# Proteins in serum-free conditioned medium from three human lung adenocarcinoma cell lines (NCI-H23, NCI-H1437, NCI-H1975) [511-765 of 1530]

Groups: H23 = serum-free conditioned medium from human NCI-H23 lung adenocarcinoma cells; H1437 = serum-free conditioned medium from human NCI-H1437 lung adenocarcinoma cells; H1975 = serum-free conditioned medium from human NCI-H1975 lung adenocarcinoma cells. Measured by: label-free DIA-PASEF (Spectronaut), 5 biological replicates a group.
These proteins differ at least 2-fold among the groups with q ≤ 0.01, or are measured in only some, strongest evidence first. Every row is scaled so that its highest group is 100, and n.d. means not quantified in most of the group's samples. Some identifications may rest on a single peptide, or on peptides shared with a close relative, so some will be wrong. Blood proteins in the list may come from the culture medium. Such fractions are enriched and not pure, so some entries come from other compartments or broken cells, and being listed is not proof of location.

Hippocalcin-like protein 1 (HPCAL1): H23 = 22, H1437 = 100, H1975 = 55; Uroporphyrinogen decarboxylase (UROD): H23 = 100, H1437 = 28, H1975 = 84; Epsin-1 (EPN1): H23 = 35, H1437 = 31, H1975 = 100; Palladin (PALLD): H23 = 24, H1437 = 44, H1975 = 100; MHC class I polypeptide-related sequence B (MICB): H23 = 100, H1437 = 25, H1975 = 25; Coactosin-like protein (COTL1): H23 = 39, H1437 = 29, H1975 = 100; Endoplasmin (HSP90B1): H23 = 63, H1437 = 100, H1975 = 27; Serine/threonine-protein phosphatase 6 regulatory subunit 1 (PPP6R1): H23 = 29, H1437 = 28, H1975 = 100; Sulfhydryl oxidase 2 (QSOX2): H23 = 18, H1437 = 100, H1975 = 87; Serpin B8 (SERPINB8): H23 = 100, H1437 = 21, H1975 = 29; Sorting nexin-18 (SNX18): H23 = 18, H1437 = 100, H1975 = 57; Aldehyde dehydrogenase, dimeric NADP-preferring (ALDH3A1): H23 = n.d., H1437 = 100, H1975 = 25; Cation-independent mannose-6-phosphate receptor (IGF2R): H23 = 31, H1437 = 29, H1975 = 100; Collagen alpha-1(IV) chain (COL4A1): H23 = 18, H1437 = 100, H1975 = n.d.; 17S U2 SnRNP complex component HTATSF1 (HTATSF1): H23 = 100, H1437 = 32, H1975 = 29; Signal transducer and activator of transcription 1-alpha/beta (STAT1): H23 = 100, H1437 = 33, H1975 = 61; Low-density lipoprotein receptor-related protein 8 (LRP8): H23 = 17, H1437 = 100, H1975 = 47; Catenin delta-1 (CTNND1): H23 = 28, H1437 = 100, H1975 = 96; Cytosolic purine 5'-nucleotidase (NT5C2): H23 = 34, H1437 = 100, H1975 = 97; Plasma serine protease inhibitor (SERPINA5): H23 = n.d., H1437 = 22, H1975 = 100; Kynurenine--oxoglutarate transaminase 3 (KYAT3): H23 = 78, H1437 = 100, H1975 = 20; Paxillin (PXN): H23 = 100, H1437 = 33, H1975 = 60; Protein disulfide-isomerase A3 (PDIA3): H23 = 25, H1437 = 100, H1975 = 33; Y-box-binding protein 3 (YBX3): H23 = 100, H1437 = 23, H1975 = 23; Roundabout homolog 1 (ROBO1): H23 = 100, H1437 = 20, H1975 = 23; Microsomal glutathione S-transferase 1 (MGST1): H23 = n.d., H1437 = 100, H1975 = 21; mRNA cap guanine-N(7) methyltransferase (RNMT): H23 = 100, H1437 = 31, H1975 = 31; Ubiquitin-like modifier-activating enzyme 6 (UBA6): H23 = 61, H1437 = 31, H1975 = 100.
Deoxyribonuclease-1 (DNASE1): H23 = n.d., H1437 = 100, H1975 = 11; Peripheral plasma membrane protein CASK (CASK): H23 = 30, H1437 = 98, H1975 = 100; Cell division cycle-associated protein 3 (CDCA3): H23 = 100, H1437 = 23, H1975 = 32; Tubulin beta-3 chain (TUBB3): H23 = 68, H1437 = 26, H1975 = 100; Lysosomal acid lipase/cholesteryl ester hydrolase (LIPA): H23 = 16, H1437 = 100, H1975 = 63; Reticulon-4 receptor (RTN4R): H23 = 22, H1437 = 72, H1975 = 100; MICAL-like protein 2 (MICALL2): H23 = 24, H1437 = n.d., H1975 = 100; MAP7 domain-containing protein 1 (MAP7D1): H23 = 100, H1437 = 23, H1975 = 61; Thioredoxin domain-containing protein 17 (TXNDC17): H23 = 100, H1437 = 33, H1975 = 71; Metalloreductase STEAP4 (STEAP4): H23 = 20, H1437 = 100, H1975 = n.d.; Tyrosine-protein kinase Lyn (LYN): H23 = 20, H1437 = 44, H1975 = 100; Microtubule-associated protein 1 light chain 3 beta 2 (MAP1LC3B2/MAP1LC3B): H23 = 100, H1437 = 14, H1975 = 80; Methylthioribose-1-phosphate isomerase (MRI1): H23 = 100, H1437 = 57, H1975 = 22; Protein phosphatase Slingshot homolog 3 (SSH3): H23 = 20, H1437 = 100, H1975 = 88; Endothelial lipase (LIPG): H23 = n.d., H1437 = 21, H1975 = 100; Beta-defensin 1 (DEFB1): H23 = n.d., H1437 = 100, H1975 = 23; Gamma-interferon-inducible lysosomal thiol reductase (IFI30): H23 = 15, H1437 = 100, H1975 = 69; Neuroblastoma suppressor of tumorigenicity 1 (NBL1): H23 = 12, H1437 = 100, H1975 = 85; Protein phosphatase 3 catalytic subunit alpha (PPP3CA): H23 = 36, H1437 = 99, H1975 = 100; PITH domain-containing protein 1 (PITHD1): H23 = 100, H1437 = 35, H1975 = 71; Mitochondrial import receptor subunit TOM22 homolog (TOMM22): H23 = 12, H1437 = 27, H1975 = 100; NADPH--cytochrome P450 reductase (POR): H23 = 29, H1437 = 67, H1975 = 100; Myc box-dependent-interacting protein 1 (BIN1): H23 = 31, H1437 = 100, H1975 = 58; Calmin (CLMN): H23 = 27, H1437 = 100, H1975 = 72; Serine/threonine-protein kinase MRCK beta (CDC42BPB): H23 = 27, H1437 = 100, H1975 = 68; Ubiquitin-conjugating enzyme E2 variant 1 (UBE2V1): H23 = 100, H1437 = 36, H1975 = 36; Thioredoxin reductase 1, cytoplasmic (TXNRD1): H23 = 71, H1437 = 100, H1975 = 28; Protein mago nashi homolog 2 (MAGOHB): H23 = 100, H1437 = 30, H1975 = 36.
LINE-1 retrotransposable element ORF1 protein (L1RE1): H23 = 20, H1437 = n.d., H1975 = 100; Hepatoma-derived growth factor-related protein 2 (HDGFL2): H23 = 100, H1437 = 34, H1975 = 31; Septin-8 (SEPTIN8): H23 = 32, H1437 = 77, H1975 = 100; Proepiregulin (EREG): H23 = 100, H1437 = 20, H1975 = 27; Transcriptional coactivator YAP1 (YAP1): H23 = 100, H1437 = 47, H1975 = 32; Pyridoxal kinase (PDXK): H23 = 36, H1437 = 88, H1975 = 100; Beta/gamma crystallin domain-containing protein 1 (CRYBG1): H23 = n.d., H1437 = 27, H1975 = 100; SEC14-like protein 4 (SEC14L4): H23 = 100, H1437 = 20, H1975 = 33; Angiopoietin-related protein 4 (ANGPTL4): H23 = 13, H1437 = 79, H1975 = 100; Ganglioside GM2 activator (GM2A): H23 = 19, H1437 = 100, H1975 = 21; Filamin-A (FLNA): H23 = 66, H1437 = 36, H1975 = 100; Prolyl endopeptidase-like (PREPL): H23 = 100, H1437 = 35, H1975 = 33; Protein VAC14 homolog (VAC14): H23 = 30, H1437 = 39, H1975 = 100; Brain-specific serine protease 4 (PRSS22): H23 = n.d., H1437 = 31, H1975 = 100; Tumor protein D52 (TPD52): H23 = 28, H1437 = 100, H1975 = 60; Caspase-8 (CASP8): H23 = 28, H1437 = 56, H1975 = 100; Cystatin-C (CST3): H23 = 13, H1437 = 68, H1975 = 100; UDP-glucuronic acid decarboxylase 1 (UXS1): H23 = 16, H1437 = 70, H1975 = 100; Homeobox protein Hox-C10 (HOXC10): H23 = 24, H1437 = 61, H1975 = 100; Poliovirus receptor (PVR): H23 = 20, H1437 = 22, H1975 = 100; F-actin-capping protein subunit alpha-1 (CAPZA1): H23 = 100, H1437 = 47, H1975 = 31; 2,4-dienoyl-CoA reductase [(3E)-enoyl-CoA-producing], mitochondrial (DECR1): H23 = 22, H1437 = 100, H1975 = 75; Gamma-enolase (ENO2): H23 = 95, H1437 = 29, H1975 = 100; Fibulin-1 (FBLN1): H23 = 15, H1437 = 100, H1975 = 11; Apoptosis-associated speck-like protein containing a CARD (PYCARD): H23 = 100, H1437 = 31, H1975 = n.d.; EF-hand domain-containing protein D2 (EFHD2): H23 = 78, H1437 = 36, H1975 = 100; Microtubule-associated protein 4 (MAP4): H23 = 69, H1437 = 25, H1975 = 100; Dynamin-1-like protein (DNM1L): H23 = 100, H1437 = 38, H1975 = 36.
Leucyl-cystinyl aminopeptidase (LNPEP): H23 = 30, H1437 = 100, H1975 = 90; Insulin-like growth factor-binding protein 2 (IGFBP2): H23 = 17, H1437 = 100, H1975 = 32; Renin receptor (ATP6AP2): H23 = 12, H1437 = 100, H1975 = 94; Platelet-derived growth factor subunit A (PDGFA): H23 = 25, H1437 = 18, H1975 = 100; Protein kinase C and casein kinase substrate in neurons protein 3 (PACSIN3): H23 = 29, H1437 = 100, H1975 = 36; Beta-hexosaminidase subunit alpha (HEXA): H23 = 23, H1437 = 96, H1975 = 100; PALM2-AKAP2 fusion protein (PALM2AKAP2): H23 = 38, H1437 = 32, H1975 = 100; Calnexin (CANX): H23 = 28, H1437 = 100, H1975 = 41; Opioid growth factor receptor (OGFR): H23 = 100, H1437 = 31, H1975 = 93; V-type proton ATPase subunit S1 (ATP6AP1): H23 = 13, H1437 = 100, H1975 = 75; E3 ubiquitin-protein ligase RNF25 (RNF25): H23 = 100, H1437 = 27, H1975 = 60; N-acylneuraminate cytidylyltransferase (CMAS): H23 = 100, H1437 = 55, H1975 = 31; Activated RNA polymerase II transcriptional coactivator p15 (SUB1): H23 = 100, H1437 = 34, H1975 = 28; Putative E3 ubiquitin-protein ligase UBR7 (UBR7): H23 = 30, H1437 = 36, H1975 = 100; Glutaminase kidney isoform, mitochondrial (GLS): H23 = 52, H1437 = 27, H1975 = 100; PDZ and LIM domain protein 4 (PDLIM4): H23 = 13, H1437 = n.d., H1975 = 100; Golgi phosphoprotein 3-like (GOLPH3L): H23 = 27, H1437 = 100, H1975 = 48; Protocadherin alpha-C2 (PCDHAC2): H23 = 13, H1437 = 100, H1975 = n.d.; Disks large homolog 1 (DLG1): H23 = 34, H1437 = 82, H1975 = 100; Glypican-2 (GPC2): H23 = 19, H1437 = 100, H1975 = 19; Lipase member H (LIPH): H23 = n.d., H1437 = 100, H1975 = 21; Radixin (RDX): H23 = 35, H1437 = 100, H1975 = 49; U5 small nuclear ribonucleoprotein 200 kDa helicase (SNRNP200): H23 = 100, H1437 = 39, H1975 = 46; Shootin-1 (SHTN1): H23 = 41, H1437 = 100, H1975 = 35; Endophilin-A2 (SH3GL1): H23 = 100, H1437 = 34, H1975 = 76; cAMP-dependent protein kinase inhibitor beta (PKIB): H23 = 18, H1437 = 37, H1975 = 100; 14-3-3 protein sigma (SFN): H23 = 34, H1437 = 33, H1975 = 100; Histone H2B type 1-J (H2BC11/H2BC17/H2BC3/…): H23 = 25, H1437 = 100, H1975 = 25.
Ubiquitin-conjugating enzyme E2 variant 2 (UBE2V2): H23 = 100, H1437 = 51, H1975 = 36; Cullin-4A (CUL4A): H23 = 100, H1437 = 77, H1975 = 33; Leucine-rich repeat transmembrane protein FLRT3 (FLRT3): H23 = 19, H1437 = 100, H1975 = n.d.; BAR/IMD domain-containing adapter protein 2-like 1 (BAIAP2L1): H23 = 44, H1437 = 35, H1975 = 100; TSC22 domain family protein 1 (TSC22D1): H23 = 29, H1437 = 100, H1975 = 64; Semaphorin-4D (SEMA4D): H23 = 54, H1437 = 100, H1975 = 26; Pyrroline-5-carboxylate reductase 3 (PYCR3): H23 = 28, H1437 = 100, H1975 = 35; Proto-oncogene c-Rel (REL): H23 = 100, H1437 = n.d., H1975 = 27; Protein jagged-1 (JAG1): H23 = 23, H1437 = 28, H1975 = 100; Epsilon-sarcoglycan (SGCE): H23 = 21, H1437 = 71, H1975 = 100; Cell adhesion molecule CEACAM1 (CEACAM1): H23 = 19, H1437 = 100, H1975 = 55; Caldesmon (CALD1): H23 = 100, H1437 = 37, H1975 = 84; Alpha-aminoadipic semialdehyde dehydrogenase (ALDH7A1): H23 = 31, H1437 = 100, H1975 = 61; Glycogen debranching enzyme (AGL): H23 = 36, H1437 = 100, H1975 = 54; Regulation of nuclear pre-mRNA domain-containing protein 1B (RPRD1B): H23 = 100, H1437 = 30, H1975 = 46; ERI1 exoribonuclease 3 (ERI3): H23 = 100, H1437 = 28, H1975 = 28; ETS domain-containing transcription factor ERF (ERF): H23 = 100, H1437 = n.d., H1975 = 21; Peptidyl-prolyl cis-trans isomerase FKBP4 (FKBP4): H23 = 100, H1437 = 49, H1975 = 36; Calpastatin (CAST): H23 = 34, H1437 = 80, H1975 = 100; Follistatin-related protein 3 (FSTL3): H23 = 29, H1437 = 20, H1975 = 100; Ribonucleoside-diphosphate reductase subunit M2 (RRM2): H23 = 100, H1437 = 29, H1975 = 52; Extracellular matrix protein 1 (ECM1): H23 = 15, H1437 = 45, H1975 = 100; Replication protein A 14 kDa subunit (RPA3): H23 = 100, H1437 = 25, H1975 = 36; Inactive tyrosine-protein kinase 7 (PTK7): H23 = 100, H1437 = 92, H1975 = 38; DNA-directed RNA polymerase I subunit RPA34 (POLR1G): H23 = 100, H1437 = 43, H1975 = 33; Hsp70-binding protein 1 (HSPBP1): H23 = 40, H1437 = 31, H1975 = 100; E3 ubiquitin-protein ligase UBR1 (UBR1): H23 = 19, H1437 = 100, H1975 = 34; UL16-binding protein 2 (ULBP2): H23 = 22, H1437 = 84, H1975 = 100.
BOS complex subunit NOMO3 (NOMO3/NOMO1/NOMO2): H23 = 16, H1437 = 100, H1975 = 48; Histone H4 (H4C1): H23 = 30, H1437 = 100, H1975 = 40; Ephrin type-A receptor 4 (EPHA4): H23 = 24, H1437 = 57, H1975 = 100; Regulator of microtubule dynamics protein 1 (RMDN1): H23 = 30, H1437 = 71, H1975 = 100; Syntaxin-12 (STX12): H23 = 100, H1437 = 34, H1975 = 77; Cyclin-dependent kinases regulatory subunit 2 (CKS2): H23 = 19, H1437 = 22, H1975 = 100; Sorting nexin-27 (SNX27): H23 = 37, H1437 = 100, H1975 = 39; Cytochrome b-c1 complex subunit 7 (UQCRB): H23 = 21, H1437 = 100, H1975 = 35; Membrane-associated progesterone receptor component 1 (PGRMC1): H23 = 65, H1437 = 100, H1975 = 32; Phospholipid scramblase 1 (PLSCR1): H23 = 23, H1437 = 33, H1975 = 100; Thyroid receptor-interacting protein 6 (TRIP6): H23 = n.d., H1437 = 29, H1975 = 100; Intron Large complex component GCFC2 (GCFC2): H23 = 100, H1437 = 35, H1975 = 27; Dual specificity mitogen-activated protein kinase kinase 3 (MAP2K3): H23 = 100, H1437 = 29, H1975 = 38; Treacle protein (TCOF1): H23 = 100, H1437 = 31, H1975 = 41; Tropomyosin alpha-1 chain (TPM1): H23 = 100, H1437 = 28, H1975 = 55; Ubiquitin conjugation factor E4 B (UBE4B): H23 = 100, H1437 = 30, H1975 = 65; Twisted gastrulation protein homolog 1 (TWSG1): H23 = 14, H1437 = 21, H1975 = 100; Cation-dependent mannose-6-phosphate receptor (M6PR): H23 = 100, H1437 = 34, H1975 = 30; Lamin-B2 (LMNB2): H23 = 100, H1437 = 28, H1975 = 78; Golgi apparatus protein 1 (GLG1): H23 = 28, H1437 = 100, H1975 = 68; Xylulose kinase (XYLB): H23 = 93, H1437 = 33, H1975 = 100; Integrin alpha-3 (ITGA3): H23 = 24, H1437 = 70, H1975 = 100; S-methyl-5'-thioadenosine phosphorylase (MTAP): H23 = 54, H1437 = 16, H1975 = 100; Protein mono-ADP-ribosyltransferase PARP4 (PARP4): H23 = 21, H1437 = 30, H1975 = 100; Transcription intermediary factor 1-alpha (TRIM24): H23 = 33, H1437 = 26, H1975 = 100; Anillin (ANLN): H23 = 76, H1437 = 38, H1975 = 100; Lactoylglutathione lyase (GLO1): H23 = 100, H1437 = 32, H1975 = 37; Nucleobindin-1 (NUCB1): H23 = 18, H1437 = 28, H1975 = 100.
Ubiquinol-cytochrome-c reductase complex assembly factor 3 (UQCC3): H23 = n.d., H1437 = 100, H1975 = 28; Membrane-associated guanylate kinase, WW and PDZ domain-containing protein 3 (MAGI3): H23 = 16, H1437 = 100, H1975 = 27; BAR/IMD domain-containing adapter protein 2 (BAIAP2): H23 = 31, H1437 = 86, H1975 = 100; Cullin-3 (CUL3): H23 = 100, H1437 = 49, H1975 = 36; Kinesin-like protein KIFC1 (KIFC1): H23 = 100, H1437 = 18, H1975 = 25; Telomerase Cajal body protein 1 (WRAP53): H23 = 100, H1437 = 32, H1975 = 77; Thioredoxin reductase 2, mitochondrial (TXNRD2): H23 = 35, H1437 = 100, H1975 = 35; Xaa-Pro aminopeptidase 3 (XPNPEP3): H23 = 27, H1437 = 100, H1975 = 40; Ezrin (EZR): H23 = 42, H1437 = 45, H1975 = 100; CD59 glycoprotein (CD59): H23 = 28, H1437 = 45, H1975 = 100; T-cell immunomodulatory protein (ITFG1): H23 = 19, H1437 = 100, H1975 = 26; Microtubule-actin cross-linking factor 1, isoforms 1/2/3/4/5 (MACF1): H23 = 100, H1437 = 41, H1975 = 47; Semaphorin-3C (SEMA3C): H23 = 45, H1437 = 100, H1975 = 25; Activin receptor type-1 (ACVR1): H23 = 23, H1437 = 100, H1975 = 41; UDP-glucose:glycoprotein glucosyltransferase 1 (UGGT1): H23 = 41, H1437 = 100, H1975 = 37; Chromobox protein homolog 3 (CBX3): H23 = 38, H1437 = 35, H1975 = 100; DNA damage-binding protein 2 (DDB2): H23 = 100, H1437 = 27, H1975 = 25; Non-homologous end-joining factor 1 (NHEJ1): H23 = 100, H1437 = 26, H1975 = 43; Chitinase domain-containing protein 1 (CHID1): H23 = 31, H1437 = 100, H1975 = 20; AMP deaminase 2 (AMPD2): H23 = 100, H1437 = 53, H1975 = 35; Protein transport protein Sec24D (SEC24D): H23 = 26, H1437 = 100, H1975 = 51; COMM domain-containing protein 6 (COMMD6): H23 = 100, H1437 = 33, H1975 = 36; Guanine nucleotide-binding protein subunit beta-like protein 1 (GNB1L): H23 = 29, H1437 = 43, H1975 = 100; Merlin (NF2): H23 = 32, H1437 = 34, H1975 = 100; Collagen alpha-1(VI) chain (COL6A1): H23 = 22, H1437 = 21, H1975 = 100; Phosphoglucomutase-1 (PGM1): H23 = 38, H1437 = 56, H1975 = 100; Chloride intracellular channel protein 1 (CLIC1): H23 = 100, H1437 = 33, H1975 = 68; Talin-1 (TLN1): H23 = 100, H1437 = 37, H1975 = 41.
Methylosome subunit pICln (CLNS1A): H23 = 100, H1437 = 69, H1975 = 36; Proteolipid protein 2 (PLP2): H23 = 24, H1437 = 44, H1975 = 100; Apoptosis-inducing factor 1, mitochondrial (AIFM1): H23 = 100, H1437 = 60, H1975 = 35; Disco-interacting protein 2 homolog B (DIP2B): H23 = 29, H1437 = 51, H1975 = 100; Immunoglobulin superfamily member 8 (IGSF8): H23 = 41, H1437 = 100, H1975 = 26; Semaphorin-4C (SEMA4C): H23 = 100, H1437 = 46, H1975 = 30; Unconventional myosin-Ib (MYO1B): H23 = 32, H1437 = 88, H1975 = 100; Methylated-DNA--protein-cysteine methyltransferase (MGMT): H23 = 28, H1437 = 100, H1975 = 28; 3-hydroxyisobutyryl-CoA hydrolase, mitochondrial (HIBCH): H23 = 100, H1437 = 34, H1975 = 26; Ubiquilin-2 (UBQLN2): H23 = 100, H1437 = 33, H1975 = 64; Calsyntenin-3 (CLSTN3): H23 = 46, H1437 = 16, H1975 = 100; Proline-rich protein PRCC (PRCC): H23 = 100, H1437 = 35, H1975 = 39; Nucleobindin-2 (NUCB2): H23 = 23, H1437 = 100, H1975 = 96; Phosphoenolpyruvate carboxykinase [GTP], mitochondrial (PCK2): H23 = 78, H1437 = 100, H1975 = 30; Abscission/NoCut checkpoint regulator (ZFYVE19): H23 = 16, H1437 = 100, H1975 = 26; Fumarate hydratase, mitochondrial (FH): H23 = 34, H1437 = 100, H1975 = 45; [F-actin]-monooxygenase MICAL3 (MICAL3): H23 = 29, H1437 = 94, H1975 = 100; Protein phosphatase 1 regulatory subunit 14B (PPP1R14B): H23 = 100, H1437 = 29, H1975 = 80; Inner nuclear membrane protein Man1 (LEMD3): H23 = 100, H1437 = 52, H1975 = 33; Gamma-aminobutyric acid receptor-associated protein-like 1 (GABARAPL1): H23 = 100, H1437 = 30, H1975 = 52; 5'-AMP-activated protein kinase subunit beta-1 (PRKAB1): H23 = 47, H1437 = 100, H1975 = 23; Histone-lysine N-methyltransferase SETD7 (SETD7): H23 = 34, H1437 = 100, H1975 = 61; High mobility group nucleosome-binding domain-containing protein 5 (HMGN5): H23 = 28, H1437 = 100, H1975 = 67; Acyl carrier protein, mitochondrial (NDUFAB1): H23 = 54, H1437 = 100, H1975 = 32; Homogentisate 1,2-dioxygenase (HGD): H23 = 22, H1437 = 100, H1975 = n.d.; Ras-related protein Ral-A (RALA): H23 = 27, H1437 = 26, H1975 = 100; Ubiquitin-conjugating enzyme E2 H (UBE2H): H23 = 100, H1437 = 32, H1975 = 67; Tubulin-folding cofactor B (TBCB): H23 = 100, H1437 = 39, H1975 = 58.
Ensconsin (MAP7): H23 = 33, H1437 = 100, H1975 = 34; Melanotransferrin (MELTF): H23 = 16, H1437 = 64, H1975 = 100; SH3 and PX domain-containing protein 2B (SH3PXD2B): H23 = 35, H1437 = 100, H1975 = 37; ATP-binding cassette sub-family F member 1 (ABCF1): H23 = 100, H1437 = 34, H1975 = 35; HLA class I histocompatibility antigen, B alpha chain (HLA-B): H23 = 31, H1437 = 100, H1975 = 76; Heterogeneous nuclear ribonucleoprotein U-like protein 1 (HNRNPUL1): H23 = 100, H1437 = 54, H1975 = 33; Lupus La protein (SSB): H23 = 100, H1437 = 61, H1975 = 35; Disintegrin and metalloproteinase domain-containing protein 10 (ADAM10): H23 = 17, H1437 = 100, H1975 = 43; Histone H2B type 1-K (H2BC12/H2BC12L/H2BC5/…): H23 = 29, H1437 = 100, H1975 = 36; Switch-associated protein 70 (SWAP70): H23 = 100, H1437 = 38, H1975 = 57; Coiled-coil domain-containing protein 9 (CCDC9): H23 = 100, H1437 = 33, H1975 = 42; Claudin-3 (CLDN3): H23 = n.d., H1437 = 100, H1975 = 37; 6-phosphogluconolactonase (PGLS): H23 = 41, H1437 = 35, H1975 = 100; Heterogeneous nuclear ribonucleoprotein L-like (HNRNPLL): H23 = 100, H1437 = 52, H1975 = 27; Ribose-phosphate pyrophosphokinase 2 (PRPS2): H23 = 37, H1437 = 90, H1975 = 100; Protein phosphatase EYA3 (EYA3): H23 = 77, H1437 = 30, H1975 = 100; Ashwin (C2orf49): H23 = 100, H1437 = 43, H1975 = 25; HLA class I histocompatibility antigen, A alpha chain (HLA-A): H23 = 28, H1437 = 100, H1975 = 61; Endoplasmic reticulum resident protein 44 (ERP44): H23 = 32, H1437 = 100, H1975 = 52; RNA polymerase II-associated protein 3 (RPAP3): H23 = 100, H1437 = 51, H1975 = 36; Cystathionine beta-synthase (CBS): H23 = 60, H1437 = 100, H1975 = 29; Dynein light chain Tctex-type 1 (DYNLT1): H23 = 84, H1437 = 30, H1975 = 100; Cytochrome c oxidase assembly protein COX16 homolog, mitochondrial (COX16): H23 = 20, H1437 = 78, H1975 = 100; Ribosome biogenesis protein BOP1 (BOP1): H23 = 100, H1437 = 34, H1975 = 35; SHC SH2 domain-binding protein 1 (SHCBP1): H23 = 31, H1437 = 100, H1975 = 59; Corrinoid adenosyltransferase MMAB (MMAB): H23 = 25, H1437 = 100, H1975 = 39; Tubulin alpha-4A chain (TUBA4A): H23 = 29, H1437 = 98, H1975 = 100; DnaJ homolog subfamily A member 3, mitochondrial (DNAJA3): H23 = 31, H1437 = 100, H1975 = 41.
Fibroblast growth factor receptor-like 1 (FGFRL1): H23 = 26, H1437 = 100, H1975 = 49; Transitional endoplasmic reticulum ATPase (VCP): H23 = 100, H1437 = 41, H1975 = 39; Ubiquitin carboxyl-terminal hydrolase 5 (USP5): H23 = 100, H1437 = 42, H1975 = 42.